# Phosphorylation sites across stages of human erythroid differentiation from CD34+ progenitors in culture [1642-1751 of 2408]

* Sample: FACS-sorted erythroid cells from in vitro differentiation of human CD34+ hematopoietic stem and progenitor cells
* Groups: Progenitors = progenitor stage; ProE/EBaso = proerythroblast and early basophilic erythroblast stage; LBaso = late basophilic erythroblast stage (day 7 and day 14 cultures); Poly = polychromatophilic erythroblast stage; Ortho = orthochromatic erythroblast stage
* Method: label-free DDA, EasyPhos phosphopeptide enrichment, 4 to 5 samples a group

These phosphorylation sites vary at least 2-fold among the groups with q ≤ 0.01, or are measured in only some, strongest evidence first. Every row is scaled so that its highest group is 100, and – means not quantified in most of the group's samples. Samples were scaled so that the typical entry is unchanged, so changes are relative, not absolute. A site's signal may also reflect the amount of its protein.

| gene | site | accession | protein name | Progenitors | ProE/EBaso | LBaso | Poly | Ortho |
| --- | --- | --- | --- | --- | --- | --- | --- | --- |
| ACIN1 | T414 | Q9UKV3 | Apoptotic chromatin condensation inducer in the nucleus | 30 | 40 | 28 | 50 | 100 |
| HNRNPM | S575 | P52272 | Heterogeneous nuclear ribonucleoprotein M | 50 | 29 | 34 | 50 | 100 |
| CAVIN2 | S409 | O95810 | Caveolae-associated protein 2 | 100 | 25 | – | – | – |
| LRBA | S1261 | P50851 | Lipopolysaccharide-responsive and beige-like anchor protein | 29 | 58 | 63 | 100 | 84 |
| USP36 | S713 | Q9P275 | Ubiquitin carboxyl-terminal hydrolase 36 | 100 | 54 | 53 | 29 | – |
| TBC1D22B | S116 | Q9NU19 | TBC1 domain family member 22B | 68 | 27 | 37 | 38 | 100 |
| DEK | S51 | P35659 | Protein DEK | 34 | 45 | 67 | 100 | 84 |
| TP53BP1 | S525 | Q12888 | TP53-binding protein 1 | 100 | 66 | 51 | 39 | 43 |
| ATP7A | T152 | Q04656 | Copper-transporting ATPase 1 | 31 | – | 49 | 100 | 86 |
| GTF2F1 | S436 | P35269 | General transcription factor IIF subunit 1 | 26 | 41 | 50 | 77 | 100 |
| NUP214 | S657 | P35658 | Nuclear pore complex protein Nup214 | 31 | 42 | 39 | 50 | 100 |
| NSD2 | T115 | O96028 | Histone-lysine N-methyltransferase NSD2 | 45 | 74 | 89 | 100 | – |
| TMEM106B | S33 | Q9NUM4 | Transmembrane protein 106B | 100 | 99 | 72 | 53 | 36 |
| CENPQ | S249 | Q7L2Z9 | Centromere protein Q | 28 | 48 | – | 65 | 100 |
| ZC3HC1 | S338 | Q86WB0 | Zinc finger C3HC-type protein 1 | 94 | 100 | 87 | 61 | 26 |
| SSBP3 | S347 | Q9BWW4 | Single-stranded DNA-binding protein 3 | 42 | 59 | 74 | 100 | 77 |
| NSD2 | S437 | O96028 | Histone-lysine N-methyltransferase NSD2 | 50 | 58 | 85 | 100 | 40 |
| FUBP3 | S569 | Q96I24 | Far upstream element-binding protein 3 | 44 | 28 | 35 | 38 | 100 |
| CDKN2AIP | S201 | Q9NXV6 | CDKN2A-interacting protein | 100 | 39 | 25 | – | – |
| TAF12 | T43 | Q16514 | Transcription initiation factor TFIID subunit 12 | 33 | 46 | 75 | 83 | 100 |
| YEATS2 | S519 | Q9ULM3 | YEATS domain-containing protein 2 | 100 | 100 | 72 | 38 | – |
| ATXN2 | S530 | Q99700 | Ataxin-2 | 100 | 82 | 29 | – | – |
| KIAA1671 | S1757 | Q9BY89 | Uncharacterized protein KIAA1671 | – | 30 | 47 | 82 | 100 |
| EIF5B | S1168 | O60841 | Eukaryotic translation initiation factor 5B | 37 | 52 | 59 | 66 | 100 |
| E2F7 | T61 and/or T68 | Q96AV8 | Transcription factor E2F7 | – | 29 | 59 | 100 | – |
| ZNF395 | S449 | Q9H8N7 | Zinc finger protein 395 | 68 | 100 | 50 | 26 | – |
| GIT1 | S362 | Q9Y2X7 | ARF GTPase-activating protein GIT1 | 100 | 53 | 51 | 36 | 69 |
| RLIM | S230 | Q9NVW2 | E3 ubiquitin-protein ligase RLIM | 100 | 90 | 53 | 43 | 40 |
| GAB1 | S389 | Q13480 | GRB2-associated-binding protein 1 | 49 | 36 | 34 | 52 | 100 |
| OGFR | S585 | Q9NZT2 | Opioid growth factor receptor | 72 | 100 | 65 | 45 | 25 |
| GTPBP1 | S24 | O00178 | GTP-binding protein 1 | 29 | 40 | 57 | 66 | 100 |
| LASP1 | S146 | Q14847 | LIM and SH3 domain protein 1 | 100 | – | 59 | 60 | 28 |
| USP32 | S1371 | Q8NFA0 | Ubiquitin carboxyl-terminal hydrolase 32 | 25 | 49 | 43 | 65 | 100 |
| TMPO | S306 | P42167 | Lamina-associated polypeptide 2, isoforms beta/gamma | 40 | 47 | 54 | 100 | 34 |
| IRS2 | S384 | Q9Y4H2 | Insulin receptor substrate 2 | – | – | – | 31 | 100 |
| ZCCHC8 | T485 | Q6NZY4 | Zinc finger CCHC domain-containing protein 8 | – | 31 | 55 | 77 | 100 |
| MCM10 | T85 | Q7L590 | Protein MCM10 homolog | 55 | 96 | 71 | 100 | 29 |
| ZFAND5 | S48 | O76080 | AN1-type zinc finger protein 5 | 59 | 47 | 36 | 36 | 100 |
| PAGR1 | S143 | Q9BTK6 | PAXIP1-associated glutamate-rich protein 1 | 27 | 37 | 40 | 42 | 100 |
| PTPN1 | S295 | P18031 | Tyrosine-protein phosphatase non-receptor type 1 | 100 | 98 | 50 | 25 | – |
| MGA | S1422 | Q8IWI9 | MAX gene-associated protein | 100 | 86 | 29 | 53 | – |
| TMEM63B | S111 | Q5T3F8 | Mechanosensitive cation channel TMEM63B | 30 | 51 | 49 | 58 | 100 |
| ABCC4 | T646 | O15439 | ATP-binding cassette sub-family C member 4 | 41 | 36 | 38 | 57 | 100 |
| CRACD | S1042 | Q6ZU35 | Capping protein-inhibiting regulator of actin dynamics | 33 | 67 | 92 | 100 | 70 |
| CHD7 | S1874 | Q9P2D1 | Chromodomain-helicase-DNA-binding protein 7 | 100 | 62 | 51 | 38 | – |
| MAP1A | S2019 | P78559 | Microtubule-associated protein 1A | 100 | – | 26 | – | 29 |
| PRAG1 | S148 | Q86YV5 | Inactive tyrosine-protein kinase PRAG1 | 100 | 66 | 34 | – | – |
| SPICE1 | S760 | Q8N0Z3 | Spindle and centriole-associated protein 1 | 25 | 38 | 74 | 100 | 78 |
| MAP7D1 | S742 | Q3KQU3 | MAP7 domain-containing protein 1 | 100 | 82 | 57 | 33 | 32 |
| SUCO | S1081 | Q9UBS9 | SUN domain-containing ossification factor | 38 | 37 | 40 | 66 | 100 |
| C2CD5 | S293 | Q86YS7 | C2 domain-containing protein 5 | 83 | 59 | 25 | 64 | 100 |
| RAB6A | S2 | P20340 | Ras-related protein Rab-6A | 44 | 33 | 39 | 57 | 100 |
| RBM15 | S292 | Q96T37 | RNA-binding protein 15 | 34 | 37 | 48 | 81 | 100 |
| NUMA1 | S2047 | Q14980 | Nuclear mitotic apparatus protein 1 | 28 | 38 | 58 | 70 | 100 |
| CEP152 | S1552 | O94986 | Centrosomal protein of 152 kDa | 26 | 37 | 43 | 100 | 67 |
| MACF1 | S1371 | H3BPE1 | Microtubule-actin cross-linking factor 1, isoforms 1/2/3/4/5 | 100 | 29 | – | – | – |
| CFAP70 | S6 | Q5T0N1 | Cilia- and flagella-associated protein 70 | 29 | 100 | – | – | – |
| ZC3HAV1 | S257 | Q7Z2W4 | Zinc finger CCCH-type antiviral protein 1 | 61 | 47 | 43 | 37 | 100 |
| PURB | S101 | Q96QR8 | Transcriptional regulator protein Pur-beta | 31 | 55 | 48 | 57 | 100 |
| TMEM9 | S137 | Q9P0T7 | Proton-transporting V-type ATPase complex assembly regulator TMEM9 | 34 | 75 | 80 | 67 | 100 |
| ABCD3 | S40 | P28288 | ATP-binding cassette sub-family D member 3 | 89 | 100 | 88 | 45 | – |
| PAICS | S27 | P22234 | Bifunctional phosphoribosylaminoimidazole carboxylase/phosphoribosylaminoimidazole succinocarboxamide synthetase | 63 | 95 | 100 | 77 | 37 |
| TJP2 | T1027 | Q9UDY2 | Tight junction protein 2 | – | 55 | 100 | 75 | 34 |
| LMNA | S429 | P02545 | Prelamin-A/C | 25 | 54 | 65 | 83 | 100 |
| TRIO | S2455 and/or S2459 | O75962 | Triple functional domain protein | 100 | 26 | – | – | – |
| SCML2 | S267 | Q9UQR0 | Sex comb on midleg-like protein 2 | 29 | 46 | 75 | 100 | – |
| XRN2 | S499 | Q9H0D6 | 5'-3' exoribonuclease 2 | 98 | 100 | 89 | 62 | 36 |
| LBH | S34 | Q53QV2 | Protein LBH | 39 | 59 | 90 | 100 | 39 |
| CDR2 | S311 | Q01850 | Cerebellar degeneration-related protein 2 | 26 | 28 | – | 48 | 100 |
| MARK3 | S341 | P27448 | MAP/microtubule affinity-regulating kinase 3 | – | – | – | 29 | 100 |
| R3HDM1 | S187 | Q15032 | R3H domain-containing protein 1 | 100 | 84 | 66 | 57 | 30 |
| PHIP | T1480 | Q8WWQ0 | PH-interacting protein | – | 31 | 63 | 100 | – |
| MAP3K20 | S733 | Q9NYL2 | Mitogen-activated protein kinase kinase kinase 20 | 33 | – | 77 | 100 | 52 |
| BRAT1 | S742 | Q6PJG6 | Integrator complex assembly factor BRAT1 | 100 | 68 | 68 | 31 | 29 |
| BORCS8 | S109 | Q96FH0 | BLOC-1-related complex subunit 8 | 36 | 38 | 40 | 50 | 100 |
| ADARB1 | S26 | P78563 | Double-stranded RNA-specific editase 1 | 100 | 68 | 58 | 41 | – |
| RIPOR1 | S351 | Q6ZS17 | Rho family-interacting cell polarization regulator 1 | 26 | 81 | 100 | 81 | 26 |
| SRSF2 | S26 | Q01130 | Serine/arginine-rich splicing factor 2 | 36 | 36 | 45 | 55 | 100 |
| SH3BP5L | S362 | Q7L8J4 | SH3 domain-binding protein 5-like | 39 | 31 | 42 | 49 | 100 |
| RPRD2 | S479 | Q5VT52 | Regulation of nuclear pre-mRNA domain-containing protein 2 | 42 | 31 | 32 | 43 | 100 |
| RRP1B | S245 | Q14684 | Ribosomal RNA processing protein 1 homolog B | 100 | 53 | 48 | 42 | 30 |
| NOC2L | S49 | Q9Y3T9 | Nucleolar complex protein 2 homolog | 100 | 93 | 81 | 45 | 31 |
| TOP1 | S112 | P11387 | DNA topoisomerase 1 | 38 | 37 | 37 | 41 | 100 |
| TSC2 | S1387 | P49815 | Tuberin | 100 | 91 | 40 | 49 | 33 |
| EIF4EBP1 | S65 | Q13541 | Eukaryotic translation initiation factor 4E-binding protein 1 | – | – | – | 26 | 100 |
| CENPU | S111 | Q71F23 | Centromere protein U | 27 | 42 | 42 | 80 | 100 |
| BRF1 | S553 | Q92994 | Transcription factor IIIB 90 kDa subunit | 100 | 59 | 59 | 32 | 41 |
| AFTPH | S518 | Q6ULP2 | Aftiphilin | 100 | 59 | 53 | 38 | 49 |
| NUMA1 | S1757 | Q14980 | Nuclear mitotic apparatus protein 1 | 53 | 45 | 51 | 75 | 100 |
| GRK2 | S670 | P25098 | Beta-adrenergic receptor kinase 1 | 100 | 42 | 38 | 36 | 49 |
| PPP1R12A | T406 | O14974 | Protein phosphatase 1 regulatory subunit 12A | 100 | 49 | 35 | 23 | – |
| INPP5D | T1108 | Q92835 | Phosphatidylinositol 3,4,5-trisphosphate 5-phosphatase 1 | 65 | 39 | 40 | 57 | 100 |
| ZNF768 | S144 | Q9H5H4 | Zinc finger protein 768 | 100 | 66 | 48 | 40 | 33 |
| PI4K2A | S462 | Q9BTU6 | Phosphatidylinositol 4-kinase type 2-alpha | 38 | 44 | 50 | 59 | 100 |
| ARHGEF11 | S251 | O15085 | Rho guanine nucleotide exchange factor 11 | 100 | 32 | – | – | – |
| SEC16A | S2022 | O15027 | Protein transport protein Sec16A | 39 | 32 | 29 | 52 | 100 |
| DYNC1LI1 | S398 | Q9Y6G9 | Cytoplasmic dynein 1 light intermediate chain 1 | 35 | 52 | 92 | 100 | 65 |
| TRIP12 | S310 | Q14669 | E3 ubiquitin-protein ligase TRIP12 | 39 | 34 | 37 | 54 | 100 |
| IRS2 | S1149 | Q9Y4H2 | Insulin receptor substrate 2 | 33 | 61 | 58 | 56 | 100 |
| TP53BP1 | S975 | Q12888 | TP53-binding protein 1 | 100 | 77 | 41 | 33 | – |
| TAGLN2/TAGLN3 | S185 | P37802 | Transgelin-2 | 100 | 47 | – | 30 | – |
| FCHO2 | S508 | Q0JRZ9 | F-BAR domain only protein 2 | – | – | 37 | 89 | 100 |
| SNX17 | S440 | Q15036 | Sorting nexin-17 | 100 | 17 | – | – | – |
| NUP153 | S522 | P49790 | Nuclear pore complex protein Nup153 | 31 | 57 | 74 | 71 | 100 |
| STIM1 | S608 | Q13586 | Stromal interaction molecule 1 | 42 | 35 | 52 | 69 | 100 |
| MAP7D1 | S552 | Q3KQU3 | MAP7 domain-containing protein 1 | 100 | 76 | 54 | 32 | – |
| ULK1 | S469 | O75385 | Serine/threonine-protein kinase ULK1 | 39 | – | 27 | 29 | 100 |
| SLC9A1 | S602 | P19634 | Sodium/hydrogen exchanger 1 | 100 | 37 | – | – | – |
| CANX | S554 | P27824 | Calnexin | 100 | 79 | 67 | 29 | 27 |
| STIM2 | S661 | Q9P246 | Stromal interaction molecule 2 | 100 | 55 | 38 | 28 | – |